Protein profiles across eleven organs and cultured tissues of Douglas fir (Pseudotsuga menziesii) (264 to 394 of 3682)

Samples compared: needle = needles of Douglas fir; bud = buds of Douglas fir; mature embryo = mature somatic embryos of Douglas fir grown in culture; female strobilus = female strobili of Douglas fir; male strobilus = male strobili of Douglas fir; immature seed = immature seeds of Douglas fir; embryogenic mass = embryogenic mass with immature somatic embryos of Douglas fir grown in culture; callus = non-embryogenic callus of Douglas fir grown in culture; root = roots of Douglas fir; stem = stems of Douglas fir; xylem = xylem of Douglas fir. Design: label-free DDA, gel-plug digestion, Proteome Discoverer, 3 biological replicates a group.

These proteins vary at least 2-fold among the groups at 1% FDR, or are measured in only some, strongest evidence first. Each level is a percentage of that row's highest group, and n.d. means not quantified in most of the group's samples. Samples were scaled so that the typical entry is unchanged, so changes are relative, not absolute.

Id,Protein,needle,bud,mature embryo,female strobilus,male strobilus,immature seed,embryogenic mass,callus,root,stem,xylem
PSME_00035674-RA,"protein HHL1, chloroplastic-like isoform X2",100,4,1,16,2,n.d.,2,1,n.d.,22,n.d.
PSME_00036722-RA,probable linoleate 9S-lipoxygenase 5,100,1,1,14,n.d.,n.d.,<1,<1,1,14,2
PSME_00023288-RA,serine carboxypeptidase-like 45,14,26,28,17,6,2,32,12,10,36,100
PSME_00038262-RA,peroxidase 12-like,n.d.,<1,<1,<1,<1,n.d.,5,100,4,<1,n.d.
PSME_00004227-RA,"ferredoxin-dependent glutamate synthase, chloroplastic",100,4,2,9,4,2,3,5,3,17,8
PSME_00047648-RA,LOW QUALITY PROTEIN: GDSL esterase/lipase At4g01130,n.d.,4,4,4,15,n.d.,<1,13,3,13,100
PSME_00034436-RA,inositol-3-phosphate synthase isoform X1,44,100,74,81,34,61,68,5,19,8,2
PSME_00034797-RA,"glycine cleavage system H protein, mitochondrial-like",100,12,3,18,7,3,3,5,3,33,6
PSME_00004074-RA,omega-hydroxypalmitate O-feruloyl transferase,5,21,<1,n.d.,52,100,n.d.,7,4,24,10
PSME_00021432-RA,,61,3,3,7,8,13,1,6,3,19,100
PSME_00031944-RA,not_annotated,100,10,4,7,10,8,1,6,4,53,12
PSME_00002671-RA,60S ribosomal protein L23a-like,100,27,16,39,6,46,16,2,21,15,1
PSME_00004734-RA,polyamine oxidase,n.d.,12,n.d.,<1,<1,n.d.,n.d.,100,16,16,n.d.
PSME_00002442-RA,dolichyl-diphosphooligosaccharide--protein glycosyltransferase 48 kDa subunit,3,6,36,13,14,100,59,12,11,11,1
PSME_00007922-RA,pectinesterase-like,n.d.,n.d.,n.d.,1,2,n.d.,9,<1,n.d.,4,100
PSME_00030951-RA,not_annotated,1,<1,<1,<1,2,n.d.,1,<1,6,100,<1
PSME_00028884-RA,heat shock 70 kDa protein 8,3,5,17,4,6,30,2,8,4,13,100
PSME_00036395-RA,NADP-dependent glyceraldehyde-3-phosphate dehydrogenase-like,67,39,37,47,50,20,3,19,28,35,100
PSME_00031225-RA,mitochondrial aldehyde dehydrogenase family protein,100,3,4,<1,3,1,<1,20,<1,18,11
PSME_00045008-RA,2-methylene-furan-3-one reductase-like,80,17,<1,17,10,13,n.d.,42,25,8,100
PSME_00056511-RA,aspartic proteinase nepenthesin-1-like,100,1,7,6,<1,5,8,27,5,49,18
PSME_00006978-RA,nucleolin,3,11,100,8,6,32,61,21,6,5,<1
PSME_00014376-RA,UDP-glycosyltransferase 86A2,100,1,n.d.,1,3,n.d.,<1,2,5,10,6
PSME_00029410-RA,"Glycosyl hydrolase of Uncharacterized protein function (DUF1680), putative isoform 1",10,7,n.d.,12,76,n.d.,<1,2,<1,23,100
PSME_00027907-RA,elongation factor P-like,100,25,7,18,20,n.d.,15,37,1,34,23
PSME_00002336-RA,L-ascorbate peroxidase 2,100,11,4,16,10,31,5,42,47,43,37
PSME_00019474-RA,protein WEAK CHLOROPLAST MOVEMENT UNDER BLUE LIGHT 1-like,4,3,77,2,4,100,1,3,13,2,2
PSME_00005435-RA,"single-stranded DNA-binding protein WHY1, chloroplastic-like isoform X2",26,25,30,19,42,5,47,24,3,100,48
PSME_00029239-RA,"Acid phosphatase 1 precursor, putative",<1,44,2,15,7,n.d.,1,n.d.,<1,18,100
PSME_00044818-RA,Uncharacterized protein isoform 2,100,1,<1,1,1,n.d.,1,2,n.d.,10,n.d.
PSME_00039818-RA,stress-related protein-like,10,3,8,2,25,10,2,3,5,37,100
PSME_00016027-RA,peroxidase 12,100,8,2,4,6,2,2,8,7,34,7
PSME_00045787-RA,mitochondrial carnitine/acylcarnitine carrier-like protein,100,3,<1,5,5,n.d.,<1,1,5,10,3
PSME_00032897-RA,aldose 1-epimerase-like,8,9,n.d.,13,8,3,<1,100,19,10,27
PSME_00001215-RA,casein kinase II subunit alpha-like isoform X2,2,9,84,4,10,14,65,86,100,n.d.,n.d.
PSME_00050777-RA,profilin-2,21,12,9,22,83,2,40,14,100,18,65
PSME_00039717-RA,conserved oligomeric Golgi complex subunit 5,30,12,33,14,100,13,5,1,13,9,n.d.
PSME_00037641-RA,expansin-A4,n.d.,16,3,18,8,15,20,100,1,33,29
PSME_00032826-RA,nitrilase/nitrile hydratase NIT4A-like protein,16,1,44,<1,2,7,19,100,11,3,n.d.
PSME_00014087-RA,photosystem II 47 kDa protein (chloroplast),100,3,n.d.,11,1,n.d.,n.d.,n.d.,<1,25,1
PSME_00002768-RA,5-methyltetrahydropteroyltriglutamate--homocysteine methyltransferase 1,10,15,<1,34,100,2,4,2,2,18,1
PSME_00023908-RA,stem-specific protein TSJT1-like,19,3,<1,n.d.,<1,n.d.,<1,5,2,16,100
PSME_00048140-RA,peroxidase 12-like,41,30,3,40,5,n.d.,6,44,<1,70,100
PSME_00015517-RA,"small heat shock protein, chloroplastic-like",6,4,<1,5,6,1,<1,1,3,4,100
PSME_00041799-RA,LOW QUALITY PROTEIN: glutamate decarboxylase,100,12,1,23,8,n.d.,20,21,89,26,n.d.
PSME_00022861-RA,lysM and putative peptidoglycan-binding domain-containing protein 2-like,83,10,2,10,7,4,2,11,4,46,100
PSME_00021228-RA,anthocyanidin reductase,4,58,2,100,8,1,<1,6,37,5,20
PSME_00049807-RA,"photosystem I reaction center subunit N, chloroplastic-like",100,4,1,9,<1,n.d.,n.d.,<1,<1,50,4
PSME_00021405-RA,uridylyltransferase-related family protein,100,3,2,4,<1,5,5,5,6,22,13
PSME_00001964-RA,Desiccation-related protein PCC13-62,n.d.,<1,2,n.d.,100,n.d.,<1,n.d.,1,3,n.d.
PSME_00010295-RA,catalase isozyme 2-like,<1,n.d.,50,3,n.d.,100,n.d.,n.d.,1,<1,n.d.
PSME_00053956-RA,L-gulonolactone oxidase-like,<1,11,n.d.,n.d.,7,n.d.,n.d.,3,n.d.,67,100
PSME_00007930-RA,"zinc metalloprotease, putative",100,7,9,8,5,3,9,7,6,25,2
PSME_00008919-RA,uninformative,100,4,1,6,2,n.d.,1,6,n.d.,40,3
PSME_00049132-RA,Chloroplastic lipocalin,100,5,<1,4,4,n.d.,n.d.,2,<1,95,7
PSME_00038031-RA,proliferating cell nuclear antigen,4,69,100,30,11,44,48,19,27,13,6
PSME_00021242-RA,pyruvate dehydrogenase E1 component subunit beta,1,8,22,20,100,22,10,6,10,5,11
PSME_00049737-RA,actin,16,19,2,21,38,n.d.,26,13,100,39,n.d.
PSME_00031420-RA,protein BONZAI 1-like,4,45,100,56,33,68,60,26,15,35,<1
PSME_00024205-RA,glucose-1-phosphate adenylyltransferase large subunit 1,31,1,12,3,1,n.d.,n.d.,n.d.,2,92,100
PSME_00006609-RA,heterogeneous nuclear ribonucleoprotein 1,14,6,100,1,5,3,89,47,4,15,10
PSME_00001071-RA,alcohol dehydrogenase 1,2,12,100,12,5,21,7,5,<1,17,67
PSME_00024920-RA,IAA-amino acid hydrolase ILR1-like 6,8,12,4,4,15,10,3,11,26,19,100
PSME_00013602-RA,probable chalcone--flavonone isomerase 3,7,91,3,91,7,1,<1,11,74,13,100
PSME_00051936-RA,IAA-amino acid hydrolase ILR1-like 6,6,14,4,9,15,8,3,10,27,19,100
PSME_00046026-RA,laccase-7-like,3,100,61,78,5,50,16,7,5,2,n.d.
PSME_00030932-RA,probable serine/threonine-protein kinase At5g41260,100,3,1,10,2,n.d.,5,13,10,40,4
PSME_00005755-RA,epidermis-specific secreted glycoprotein EP1,n.d.,n.d.,<1,<1,n.d.,n.d.,<1,100,23,n.d.,n.d.
PSME_00051470-RA,"hydroxyphenylpyruvate reductase-like, partial",100,3,12,<1,n.d.,9,36,26,n.d.,13,1
PSME_00038357-RA,peroxidase 55-like,4,3,1,12,4,n.d.,2,100,74,9,33
PSME_00004131-RA,"pentatricopeptide repeat-containing protein At1g02060, chloroplastic",n.d.,<1,7,<1,100,2,n.d.,<1,n.d.,1,<1
PSME_00055770-RA,leucine-rich repeat extensin-like protein 4,19,<1,5,3,6,21,100,12,2,4,20
PSME_00025749-RA,proliferation-associated protein 2G4 isoform X1,48,72,100,24,46,57,69,42,41,30,3
PSME_00025508-RA,40S ribosomal protein S10,<1,2,95,6,5,100,63,30,<1,5,n.d.
PSME_00030771-RA,L-gulonolactone oxidase-like,100,6,4,13,n.d.,5,<1,29,4,53,15
PSME_00024379-RA,GEM-like protein 5,n.d.,1,36,<1,<1,11,2,100,4,5,8
PSME_00046573-RA,probable pectinesterase 53,78,61,62,92,86,63,70,31,100,46,2
PSME_00021893-RA,not_annotated,5,20,n.d.,<1,5,n.d.,<1,n.d.,n.d.,100,35
PSME_00038561-RA,phosphoglycerate kinase,100,<1,3,n.d.,4,4,1,2,<1,9,n.d.
PSME_00011218-RA,"dnaJ homolog 1, mitochondrial-like",100,24,7,28,17,2,7,6,4,23,2
PSME_00033547-RA,"flavonoid 3',5'-methyltransferase-like",<1,27,n.d.,100,4,n.d.,n.d.,n.d.,17,29,n.d.
PSME_00010812-RA,endoplasmin homolog,15,16,14,12,25,100,29,22,26,9,2
PSME_00025102-RA,S-adenosylmethionine synthase 1,13,68,12,66,100,4,36,11,10,8,3
PSME_00029389-RA,probable aldo-keto reductase 2 isoform X2,100,n.d.,n.d.,<1,n.d.,n.d.,<1,n.d.,n.d.,n.d.,18
PSME_00041977-RA,homocysteine S-methyltransferase 2,2,2,25,2,59,28,4,43,18,26,100
PSME_00019895-RA,"malate dehydrogenase, mitochondrial-like",78,32,49,27,47,11,53,57,1,38,100
PSME_00017404-RA,germin-like protein subfamily 2 member 1,100,15,2,8,1,n.d.,n.d.,16,13,30,10
PSME_00031268-RA,aspartic proteinase nepenthesin-2,48,1,n.d.,<1,n.d.,n.d.,n.d.,n.d.,n.d.,100,2
PSME_00028491-RA,probable alpha-glucosidase Os06g0675700 isoform X1,n.d.,n.d.,17,n.d.,n.d.,n.d.,100,30,<1,n.d.,n.d.
PSME_00046256-RA,primary amine oxidase-like,24,4,16,2,11,14,1,4,20,32,100
PSME_00036862-RA,thaumatin-like protein 1,100,2,55,n.d.,<1,n.d.,15,22,<1,1,<1
PSME_00011144-RA,putative fructokinase-5 isoform X2,15,4,2,3,100,5,4,6,4,11,26
PSME_00034293-RA,plastidial pyruvate kinase 2-like,33,15,100,23,40,89,55,29,14,11,2
PSME_00008386-RA,beta-galactosidase 8,19,12,2,31,100,18,2,14,24,92,35
PSME_00003660-RA,tubulin beta chain,9,90,58,74,55,30,53,39,100,22,4
PSME_00032446-RA,"photosystem II 22 kDa protein, chloroplastic-like",100,2,n.d.,8,2,n.d.,n.d.,n.d.,n.d.,21,<1
PSME_00001581-RA,V-type proton ATPase subunit H,100,<1,5,<1,1,4,5,12,n.d.,11,93
PSME_00006653-RA,"3-ketoacyl-CoA thiolase 2, peroxisomal isoform X1",33,47,49,31,8,10,1,19,73,7,100
PSME_00014085-RA,ribosomal protein S11 (chloroplast),100,9,2,11,5,n.d.,2,n.d.,1,13,n.d.
PSME_00006683-RA,caffeic acid 3-O-methyltransferase,100,11,6,14,30,21,3,21,29,43,100
PSME_00037003-RA,leucoanthocyanidin dioxygenase,2,100,<1,68,5,2,1,2,26,1,14
PSME_00054694-RA,probable inactive receptor kinase At1g48480,1,20,8,35,28,3,79,11,100,8,33
PSME_00030720-RA,Chain A family protein,100,n.d.,3,2,n.d.,20,5,13,8,29,16
PSME_00007283-RA,Cullin-associated and neddylation dissociated,100,15,2,15,12,16,13,10,13,43,7
PSME_00015353-RA,,n.d.,n.d.,100,n.d.,3,15,<1,n.d.,n.d.,n.d.,n.d.
PSME_00002845-RA,protein SRG1,100,7,1,21,2,n.d.,1,n.d.,1,25,3
PSME_00047423-RA,auxin-repressed 12.5 kDa protein-like,2,3,n.d.,2,1,n.d.,<1,40,11,47,100
PSME_00009571-RA,alpha-L-arabinofuranosidase 1,12,2,15,2,44,26,14,100,14,8,47
PSME_00029109-RA,protein HOTHEAD-like,n.d.,25,1,100,n.d.,n.d.,<1,<1,n.d.,2,51
PSME_00037675-RA,glutathione S-transferase U17-like isoform X2,100,<1,1,n.d.,<1,1,7,3,11,6,n.d.
PSME_00006930-RA,"translation elongation factor G, putative",100,7,3,17,3,1,4,5,<1,16,3
PSME_00033803-RA,aquaporin TIP1-1-like,n.d.,<1,74,n.d.,n.d.,100,n.d.,n.d.,n.d.,<1,<1
PSME_00031056-RA,peroxidase 12-like,<1,2,<1,<1,<1,100,<1,<1,<1,n.d.,<1
PSME_00017291-RA,"formate dehydrogenase, mitochondrial",17,5,15,5,17,28,18,76,100,49,14
PSME_00001492-RA,la protein 1,18,100,44,66,62,2,66,17,30,38,n.d.
PSME_00001074-RA,alcohol dehydrogenase 1-like,18,5,3,10,9,27,n.d.,100,32,1,n.d.
PSME_00037095-RA,mitochondrial outer membrane protein porin 5,8,5,5,8,20,100,10,7,14,10,27
PSME_00035160-RA,4-coumarate--CoA ligase-like 7,100,3,21,5,n.d.,7,7,14,6,10,2
PSME_00000589-RA,nuclear-pore anchor isoform X2,2,16,8,100,6,2,5,2,6,2,2
PSME_00022324-RA,"D-3-phosphoglycerate dehydrogenase 1, chloroplastic",2,13,<1,27,100,4,8,16,6,26,44
PSME_00031528-RA,major allergen Pru ar 1,n.d.,<1,2,n.d.,14,n.d.,9,3,100,n.d.,n.d.
PSME_00055816-RA,,n.d.,27,8,35,<1,11,11,13,100,n.d.,2
PSME_00053283-RA,,6,n.d.,3,<1,3,<1,10,100,<1,1,n.d.
PSME_00001293-RA,protein FLX-like 2,1,2,100,2,8,12,35,47,2,18,22
PSME_00017330-RA,"pyruvate, phosphate dikinase, chloroplastic",92,3,14,2,8,75,n.d.,n.d.,5,43,100
PSME_00027173-RA,,100,18,1,18,18,n.d.,3,n.d.,n.d.,32,n.d.
PSME_00044176-RA,putative UDP-rhamnose:rhamnosyltransferase 1,100,87,5,68,39,50,45,2,39,28,44
PSME_00007702-RA,60S ribosomal protein L28-2-like,37,86,44,100,19,62,36,11,53,15,1
PSME_00042061-RA,"NAD-dependent malic enzyme 62 kDa isoform, mitochondrial",46,7,5,4,3,3,10,12,5,30,100
PSME_00004511-RA,KH domain-containing protein At4g18375-like isoform X2,43,100,73,63,55,31,74,83,48,41,4
PSME_00012354-RA,,n.d.,7,2,22,24,n.d.,6,7,13,10,100